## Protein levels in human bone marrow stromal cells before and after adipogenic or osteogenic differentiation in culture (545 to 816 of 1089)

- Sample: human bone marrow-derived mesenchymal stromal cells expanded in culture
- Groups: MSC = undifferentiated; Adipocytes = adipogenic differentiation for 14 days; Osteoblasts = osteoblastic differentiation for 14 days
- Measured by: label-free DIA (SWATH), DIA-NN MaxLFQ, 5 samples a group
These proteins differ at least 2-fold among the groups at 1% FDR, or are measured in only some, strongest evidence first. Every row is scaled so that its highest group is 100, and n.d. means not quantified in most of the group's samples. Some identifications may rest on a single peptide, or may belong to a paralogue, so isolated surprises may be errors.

- MARCHF5  MSC = 40, Adipocytes = 100, Osteoblasts = 48
- DCTN2  MSC = 100, Adipocytes = 42, Osteoblasts = 65
- IST1  MSC = 88, Adipocytes = 38, Osteoblasts = 100
- KRT7  MSC = 100, Adipocytes = 34, Osteoblasts = 23
- CCDC80  MSC = 100, Adipocytes = 26, Osteoblasts = 44
- TPM1  MSC = 100, Adipocytes = 35, Osteoblasts = 50
- BRD9  MSC = 26, Adipocytes = 100, Osteoblasts = 25
- PDLIM7  MSC = 100, Adipocytes = 35, Osteoblasts = 46
- IARS2  MSC = 58, Adipocytes = 100, Osteoblasts = 47
- PUS1  MSC = 36, Adipocytes = 98, Osteoblasts = 100
- ATAD3A  MSC = 41, Adipocytes = 100, Osteoblasts = 67
- MRPS26  MSC = 42, Adipocytes = 100, Osteoblasts = 45
- MFGE8  MSC = 39, Adipocytes = 100, Osteoblasts = 67
- VPS4B  MSC = 72, Adipocytes = 26, Osteoblasts = 100
- CAPN2  MSC = 100, Adipocytes = 46, Osteoblasts = 93
- CDC42EP1  MSC = 100, Adipocytes = 55, Osteoblasts = 29
- UQCRB  MSC = 43, Adipocytes = 100, Osteoblasts = 73
- ELMOD2  MSC = 45, Adipocytes = 100, Osteoblasts = 56
- TRIP10  MSC = 73, Adipocytes = 31, Osteoblasts = 100
- TAGLN2  MSC = 100, Adipocytes = 33, Osteoblasts = 55
- TBCA  MSC = 100, Adipocytes = 34, Osteoblasts = 100
- MTHFD1  MSC = 58, Adipocytes = 43, Osteoblasts = 100
- MT-ND5  MSC = 29, Adipocytes = 100, Osteoblasts = 35
- SH3BGRL  MSC = 63, Adipocytes = 31, Osteoblasts = 100
- PDXK  MSC = 100, Adipocytes = 33, Osteoblasts = 84
- SUCLG1  MSC = 49, Adipocytes = 100, Osteoblasts = 51
- SUGT1  MSC = 100, Adipocytes = 40, Osteoblasts = 99
- CSDE1  MSC = 100, Adipocytes = 45, Osteoblasts = 93
- IMPDH2  MSC = 100, Adipocytes = 45, Osteoblasts = 78
- SUPV3L1  MSC = 66, Adipocytes = 100, Osteoblasts = 40
- NT5C2  MSC = 100, Adipocytes = 36, Osteoblasts = 84
- ATP5F1A  MSC = 54, Adipocytes = 100, Osteoblasts = 49
- LMAN2  MSC = 42, Adipocytes = 100, Osteoblasts = 54
- ALG5  MSC = 46, Adipocytes = 100, Osteoblasts = 52
- SLIRP  MSC = 47, Adipocytes = 100, Osteoblasts = 66
- MT-CO2  MSC = 43, Adipocytes = 100, Osteoblasts = 69
- OSTC  MSC = 38, Adipocytes = 100, Osteoblasts = 70
- PDCD10  MSC = 100, Adipocytes = 45, Osteoblasts = 93
- PLEKHO2  MSC = 100, Adipocytes = 35, Osteoblasts = 61
- LNPK  MSC = 47, Adipocytes = 100, Osteoblasts = 46
- HSD17B4  MSC = 40, Adipocytes = 100, Osteoblasts = 56
- TUBB  MSC = 100, Adipocytes = 38, Osteoblasts = 83
- EIF2A  MSC = 88, Adipocytes = 36, Osteoblasts = 100
- MGST3  MSC = 33, Adipocytes = 100, Osteoblasts = 39
- AIP  MSC = 100, Adipocytes = 35, Osteoblasts = 62
- TRIM23  MSC = 100, Adipocytes = 41, Osteoblasts = 49
- GAA  MSC = 100, Adipocytes = 49, Osteoblasts = 39
- LGALS3  MSC = 40, Adipocytes = 64, Osteoblasts = 100
- ECE1  MSC = 29, Adipocytes = 100, Osteoblasts = 75
- FAF2  MSC = 45, Adipocytes = 100, Osteoblasts = 46
- IGSF8  MSC = 100, Adipocytes = 93, Osteoblasts = 36
- GCLC  MSC = 28, Adipocytes = 31, Osteoblasts = 100
- ACSL3  MSC = 61, Adipocytes = 100, Osteoblasts = 36
- RAB2A  MSC = 42, Adipocytes = 100, Osteoblasts = 60
- ALG6  MSC = 39, Adipocytes = 100, Osteoblasts = 73
- DECR1  MSC = 47, Adipocytes = 100, Osteoblasts = 51
- TMOD3  MSC = 100, Adipocytes = 42, Osteoblasts = 80
- HIBCH  MSC = 48, Adipocytes = 100, Osteoblasts = 53
- FAH  MSC = 42, Adipocytes = 40, Osteoblasts = 100
- SMAP2  MSC = 92, Adipocytes = 35, Osteoblasts = 100
- KHSRP  MSC = 97, Adipocytes = 49, Osteoblasts = 100
- NDUFS5  MSC = 37, Adipocytes = 100, Osteoblasts = 49
- JAGN1  MSC = 36, Adipocytes = 100, Osteoblasts = 68
- TRMT10C  MSC = 42, Adipocytes = 100, Osteoblasts = 55
- EHHADH  MSC = 34, Adipocytes = 100, Osteoblasts = 51
- SLC67A1  MSC = 39, Adipocytes = 100, Osteoblasts = 23
- PDHX  MSC = 50, Adipocytes = 100, Osteoblasts = 39
- SYNJ2BP  MSC = 43, Adipocytes = 100, Osteoblasts = 45
- DAZAP1  MSC = 100, Adipocytes = 40, Osteoblasts = 95
- SKP1  MSC = 100, Adipocytes = 48, Osteoblasts = 90
- ERGIC1  MSC = 45, Adipocytes = 100, Osteoblasts = 63
- ATP2A2  MSC = 47, Adipocytes = 100, Osteoblasts = 50
- C4A  MSC = 47, Adipocytes = 100, Osteoblasts = 23
- PSMB3  MSC = 100, Adipocytes = 47, Osteoblasts = 80
- GAPDH  MSC = 100, Adipocytes = 40, Osteoblasts = 54
- ARHGDIA  MSC = 100, Adipocytes = 41, Osteoblasts = 87
- MRPS23  MSC = 43, Adipocytes = 100, Osteoblasts = 45
- CPOX  MSC = 43, Adipocytes = 100, Osteoblasts = 51
- GPC1  MSC = 79, Adipocytes = 100, Osteoblasts = 34
- ALG2  MSC = 44, Adipocytes = 100, Osteoblasts = 45
- AKR1A1  MSC = 61, Adipocytes = 40, Osteoblasts = 100
- PNPLA6  MSC = 39, Adipocytes = 100, Osteoblasts = 52
- PSMD9  MSC = 91, Adipocytes = 36, Osteoblasts = 100
- CDC37  MSC = 100, Adipocytes = 47, Osteoblasts = 84
- SRSF2  MSC = 100, Adipocytes = 41, Osteoblasts = 70
- TOMM70  MSC = 48, Adipocytes = 100, Osteoblasts = 51
- ZYX  MSC = 100, Adipocytes = 35, Osteoblasts = 58
- PACSIN2  MSC = 100, Adipocytes = 42, Osteoblasts = 93
- ACSF2  MSC = 35, Adipocytes = 100, Osteoblasts = 34
- PDHB  MSC = 50, Adipocytes = 100, Osteoblasts = 49
- SNX4  MSC = 100, Adipocytes = 41, Osteoblasts = 93
- YARS2  MSC = 39, Adipocytes = 100, Osteoblasts = 46
- FLNB  MSC = 100, Adipocytes = 41, Osteoblasts = 65
- UBE2Z  MSC = 100, Adipocytes = 45, Osteoblasts = 98
- CARD19  MSC = 50, Adipocytes = 100, Osteoblasts = 35
- MXRA7  MSC = 71, Adipocytes = 100, Osteoblasts = 39
- TMX3  MSC = 49, Adipocytes = 100, Osteoblasts = 46
- RPL6  MSC = 42, Adipocytes = 76, Osteoblasts = 100
- TPM3  MSC = 100, Adipocytes = 40, Osteoblasts = 50
- CALD1  MSC = 100, Adipocytes = 43, Osteoblasts = 39
- DYNC1LI2  MSC = 100, Adipocytes = 42, Osteoblasts = 48
- TMX2  MSC = 38, Adipocytes = 100, Osteoblasts = 65
- NDUFA4  MSC = 40, Adipocytes = 100, Osteoblasts = 70
- SWAP70  MSC = 90, Adipocytes = 38, Osteoblasts = 100
- SLC27A4  MSC = 33, Adipocytes = 100, Osteoblasts = 49
- LACTB  MSC = 38, Adipocytes = 100, Osteoblasts = 55
- TWF1  MSC = 100, Adipocytes = 48, Osteoblasts = 85
- CIRBP  MSC = 100, Adipocytes = 46, Osteoblasts = 65
- RAN  MSC = 84, Adipocytes = 48, Osteoblasts = 100
- ARMC1  MSC = 35, Adipocytes = 100, Osteoblasts = 46
- EWSR1  MSC = 100, Adipocytes = 40, Osteoblasts = 77
- BANF1  MSC = 86, Adipocytes = 45, Osteoblasts = 100
- NUDT5  MSC = 82, Adipocytes = 37, Osteoblasts = 100
- EIF4A1  MSC = 81, Adipocytes = 41, Osteoblasts = 100
- SERPINB1  MSC = 80, Adipocytes = 39, Osteoblasts = 100
- NACA  MSC = 83, Adipocytes = 36, Osteoblasts = 100
- PFN2  MSC = 83, Adipocytes = 44, Osteoblasts = 100
- DNAJC3  MSC = 42, Adipocytes = 100, Osteoblasts = 50
- PTCD3  MSC = 40, Adipocytes = 100, Osteoblasts = 47
- SSB  MSC = 100, Adipocytes = 45, Osteoblasts = 100
- SIDT2  MSC = 49, Adipocytes = 100, Osteoblasts = 46
- CAPNS1  MSC = 100, Adipocytes = 42, Osteoblasts = 72
- APEX1  MSC = 65, Adipocytes = 40, Osteoblasts = 100
- DPP7  MSC = 100, Adipocytes = 70, Osteoblasts = 40
- EIF4G2  MSC = 100, Adipocytes = 41, Osteoblasts = 75
- STAT2  MSC = 86, Adipocytes = 39, Osteoblasts = 100
- HSPG2  MSC = 29, Adipocytes = 43, Osteoblasts = 100
- CASP3  MSC = 97, Adipocytes = 37, Osteoblasts = 100
- TSN  MSC = 94, Adipocytes = 43, Osteoblasts = 100
- ADK  MSC = 40, Adipocytes = 48, Osteoblasts = 100
- SEPTIN10  MSC = 100, Adipocytes = 35, Osteoblasts = 91
- SFXN1  MSC = 50, Adipocytes = 100, Osteoblasts = 51
- SSRP1  MSC = 34, Adipocytes = 66, Osteoblasts = 100
- CHCHD3  MSC = 45, Adipocytes = 100, Osteoblasts = 40
- TNKS1BP1  MSC = 100, Adipocytes = 40, Osteoblasts = 49
- TMEM214  MSC = 33, Adipocytes = 62, Osteoblasts = 100
- KDSR  MSC = 39, Adipocytes = 100, Osteoblasts = 58
- TES  MSC = 100, Adipocytes = 39, Osteoblasts = 67
- UBTF  MSC = 34, Adipocytes = 50, Osteoblasts = 100
- ACTR2  MSC = 100, Adipocytes = 48, Osteoblasts = 82
- DARS2  MSC = 41, Adipocytes = 100, Osteoblasts = 63
- RPL15  MSC = 35, Adipocytes = 79, Osteoblasts = 100
- SEPTIN7  MSC = 100, Adipocytes = 45, Osteoblasts = 70
- BUB3  MSC = 97, Adipocytes = 44, Osteoblasts = 100
- MRPS35  MSC = 47, Adipocytes = 100, Osteoblasts = 58
- EMC1  MSC = 43, Adipocytes = 100, Osteoblasts = 51
- GSDME  MSC = 100, Adipocytes = 34, Osteoblasts = 59
- DST  MSC = 100, Adipocytes = 33, Osteoblasts = 70
- NARS1  MSC = 100, Adipocytes = 48, Osteoblasts = 57
- ARF6  MSC = 100, Adipocytes = 49, Osteoblasts = 57
- MMGT1  MSC = 45, Adipocytes = 100, Osteoblasts = 42
- TCIRG1  MSC = 77, Adipocytes = 100, Osteoblasts = 45
- MTX2  MSC = 45, Adipocytes = 100, Osteoblasts = 43
- TNS1  MSC = 61, Adipocytes = 100, Osteoblasts = 48
- PSIP1  MSC = 100, Adipocytes = 40, Osteoblasts = 86
- STT3B  MSC = 46, Adipocytes = 100, Osteoblasts = 65
- MYL6  MSC = 100, Adipocytes = 44, Osteoblasts = 54
- ATP5PD  MSC = 55, Adipocytes = 100, Osteoblasts = 50
- MRPS2  MSC = 47, Adipocytes = 100, Osteoblasts = 47
- SEPTIN2  MSC = 100, Adipocytes = 46, Osteoblasts = 69
- RCN2  MSC = 58, Adipocytes = 100, Osteoblasts = 44
- EPB41L2  MSC = 100, Adipocytes = 41, Osteoblasts = 55
- BLVRB  MSC = 94, Adipocytes = 42, Osteoblasts = 100
- MRPL43  MSC = 36, Adipocytes = 100, Osteoblasts = 45
- TIMM13  MSC = 36, Adipocytes = 100, Osteoblasts = 57
- RPS6  MSC = 43, Adipocytes = 84, Osteoblasts = 100
- HACL1  MSC = 29, Adipocytes = 100, Osteoblasts = 28
- PFKL  MSC = 100, Adipocytes = 45, Osteoblasts = 62
- EML4  MSC = 100, Adipocytes = 41, Osteoblasts = 65
- ACOT13  MSC = 54, Adipocytes = 100, Osteoblasts = 43
- DCTN3  MSC = 100, Adipocytes = 45, Osteoblasts = 67
- CAV1  MSC = 44, Adipocytes = 100, Osteoblasts = 48
- MYLK  MSC = 79, Adipocytes = 100, Osteoblasts = 30
- UQCRC1  MSC = 48, Adipocytes = 100, Osteoblasts = 78
- CCDC181  MSC = 67, Adipocytes = 100, Osteoblasts = 33
- CLTB  MSC = 100, Adipocytes = 41, Osteoblasts = 68
- LNPEP  MSC = 45, Adipocytes = 100, Osteoblasts = 59
- BSG  MSC = 100, Adipocytes = 81, Osteoblasts = 47
- PLPP3  MSC = 100, Adipocytes = 73, Osteoblasts = 35
- PDHA1  MSC = 53, Adipocytes = 100, Osteoblasts = 49
- CFL2  MSC = 100, Adipocytes = 40, Osteoblasts = 82
- PSMB6  MSC = 100, Adipocytes = 49, Osteoblasts = 63
- COPS8  MSC = 100, Adipocytes = 43, Osteoblasts = 72
- SMC3  MSC = 59, Adipocytes = 42, Osteoblasts = 100
- EHD3  MSC = 39, Adipocytes = 100, Osteoblasts = 28
- CKB  MSC = 100, Adipocytes = 34, Osteoblasts = 80
- EIF2AK2  MSC = 79, Adipocytes = 43, Osteoblasts = 100
- GNPDA1  MSC = 82, Adipocytes = 39, Osteoblasts = 100
- EMC2  MSC = 48, Adipocytes = 100, Osteoblasts = 50
- GOLGA7  MSC = 55, Adipocytes = 100, Osteoblasts = 41
- SIGMAR1  MSC = 43, Adipocytes = 100, Osteoblasts = 51
- BAK1  MSC = 42, Adipocytes = 100, Osteoblasts = 39
- MRPS31  MSC = 38, Adipocytes = 100, Osteoblasts = 46
- PDLIM5  MSC = 100, Adipocytes = 46, Osteoblasts = 41
- CLIC4  MSC = 93, Adipocytes = 48, Osteoblasts = 100
- VAT1  MSC = 100, Adipocytes = 43, Osteoblasts = 63
- RER1  MSC = 39, Adipocytes = 100, Osteoblasts = 60
- ETF1  MSC = 74, Adipocytes = 44, Osteoblasts = 100
- COL5A2  MSC = 84, Adipocytes = 100, Osteoblasts = 36
- RCN1  MSC = 100, Adipocytes = 88, Osteoblasts = 47
- ARL8B  MSC = 67, Adipocytes = 100, Osteoblasts = 45
- PPL  MSC = 100, Adipocytes = 35, Osteoblasts = 67
- CRK  MSC = 100, Adipocytes = 40, Osteoblasts = 84
- ATP1A1  MSC = 43, Adipocytes = 100, Osteoblasts = 52
- MAIP1  MSC = 45, Adipocytes = 100, Osteoblasts = 55
- LYRM4  MSC = 48, Adipocytes = 100, Osteoblasts = 56
- TMPO  MSC = 70, Adipocytes = 41, Osteoblasts = 100
- SEC23IP  MSC = 100, Adipocytes = 45, Osteoblasts = 84
- CLCC1  MSC = 44, Adipocytes = 100, Osteoblasts = 47
- NT5DC2  MSC = 39, Adipocytes = 100, Osteoblasts = 67
- GART  MSC = 94, Adipocytes = 44, Osteoblasts = 100
- MPZL1  MSC = 52, Adipocytes = 100, Osteoblasts = 50
- TXNRD1  MSC = 100, Adipocytes = 70, Osteoblasts = 41
- CSPG4  MSC = 54, Adipocytes = 27, Osteoblasts = 100
- ICMT  MSC = 44, Adipocytes = 100, Osteoblasts = 63
- API5  MSC = 71, Adipocytes = 41, Osteoblasts = 100
- MRPL39  MSC = 43, Adipocytes = 100, Osteoblasts = 52
- ABHD10  MSC = 55, Adipocytes = 100, Osteoblasts = 49
- ARIH1  MSC = 98, Adipocytes = 43, Osteoblasts = 100
- PTGES3  MSC = 100, Adipocytes = 41, Osteoblasts = 95
- FN1  MSC = 31, Adipocytes = 40, Osteoblasts = 100
- RPL36  MSC = 35, Adipocytes = 100, Osteoblasts = 97
- MRPS28  MSC = 40, Adipocytes = 100, Osteoblasts = 56
- ANPEP  MSC = 48, Adipocytes = 100, Osteoblasts = 69
- DAP3  MSC = 53, Adipocytes = 100, Osteoblasts = 46
- DEPTOR  MSC = 68, Adipocytes = 35, Osteoblasts = 100
- GLIPR2  MSC = 57, Adipocytes = 100, Osteoblasts = 42
- ALDOC  MSC = 100, Adipocytes = 49, Osteoblasts = 44
- AGPAT1  MSC = 49, Adipocytes = 100, Osteoblasts = 64
- PCBP1  MSC = 96, Adipocytes = 49, Osteoblasts = 100
- COX4I1  MSC = 46, Adipocytes = 100, Osteoblasts = 71
- CNDP2  MSC = 90, Adipocytes = 44, Osteoblasts = 100
- PTRH2  MSC = 37, Adipocytes = 100, Osteoblasts = 59
- STIP1  MSC = 100, Adipocytes = 49, Osteoblasts = 68
- CRTAP  MSC = 62, Adipocytes = 100, Osteoblasts = 46
- LSS  MSC = 44, Adipocytes = 100, Osteoblasts = 63
- RPL23A  MSC = 40, Adipocytes = 89, Osteoblasts = 100
- LSM8  MSC = 99, Adipocytes = 38, Osteoblasts = 100
- ASAH1  MSC = 98, Adipocytes = 100, Osteoblasts = 49
- GYG1  MSC = 100, Adipocytes = 48, Osteoblasts = 54
- ALCAM  MSC = 40, Adipocytes = 100, Osteoblasts = 69
- ARF5  MSC = 54, Adipocytes = 44, Osteoblasts = 100
- SLC25A22  MSC = 31, Adipocytes = 100, Osteoblasts = 40
- MON1A  MSC = 100, Adipocytes = 40, Osteoblasts = 67
- GCDH  MSC = 46, Adipocytes = 100, Osteoblasts = 52
- ERC1  MSC = 100, Adipocytes = 43, Osteoblasts = 97
- SEPTIN11  MSC = 100, Adipocytes = 46, Osteoblasts = 63
- VTA1  MSC = 100, Adipocytes = 42, Osteoblasts = 53
- NOTCH3  MSC = 100, Adipocytes = 62, Osteoblasts = 34
- MRPL18  MSC = 43, Adipocytes = 100, Osteoblasts = 49
- NOP58  MSC = 46, Adipocytes = 100, Osteoblasts = 72
- SLC16A3  MSC = 100, Adipocytes = 56, Osteoblasts = 44
- LMO7  MSC = 100, Adipocytes = 39, Osteoblasts = 60
- DLG1  MSC = 100, Adipocytes = 71, Osteoblasts = 49
- DERL1  MSC = 50, Adipocytes = 100, Osteoblasts = 53
- SLIT3  MSC = 67, Adipocytes = 100, Osteoblasts = 39
- DNAJA1  MSC = 100, Adipocytes = 40, Osteoblasts = 68
- NDUFA13  MSC = 48, Adipocytes = 100, Osteoblasts = 47
- ARFIP1  MSC = 100, Adipocytes = 41, Osteoblasts = 75
- PTGR3  MSC = 35, Adipocytes = 87, Osteoblasts = 100
- TMED5  MSC = 43, Adipocytes = 100, Osteoblasts = 59
- COX7C  MSC = 42, Adipocytes = 100, Osteoblasts = 96
- CD44  MSC = 100, Adipocytes = 53, Osteoblasts = 45
- FKBP7  MSC = 47, Adipocytes = 100, Osteoblasts = 38
- SLC25A10  MSC = 41, Adipocytes = 100, Osteoblasts = 43
- MAPK14  MSC = 75, Adipocytes = 35, Osteoblasts = 100
- ANP32B  MSC = 76, Adipocytes = 38, Osteoblasts = 100
- NDUFA6  MSC = 44, Adipocytes = 100, Osteoblasts = 56
- TUBB6  MSC = 100, Adipocytes = 36, Osteoblasts = 76
- CISD2  MSC = 45, Adipocytes = 100, Osteoblasts = 66
- TIMM50  MSC = 36, Adipocytes = 100, Osteoblasts = 52
- PDCD4  MSC = 50, Adipocytes = 41, Osteoblasts = 100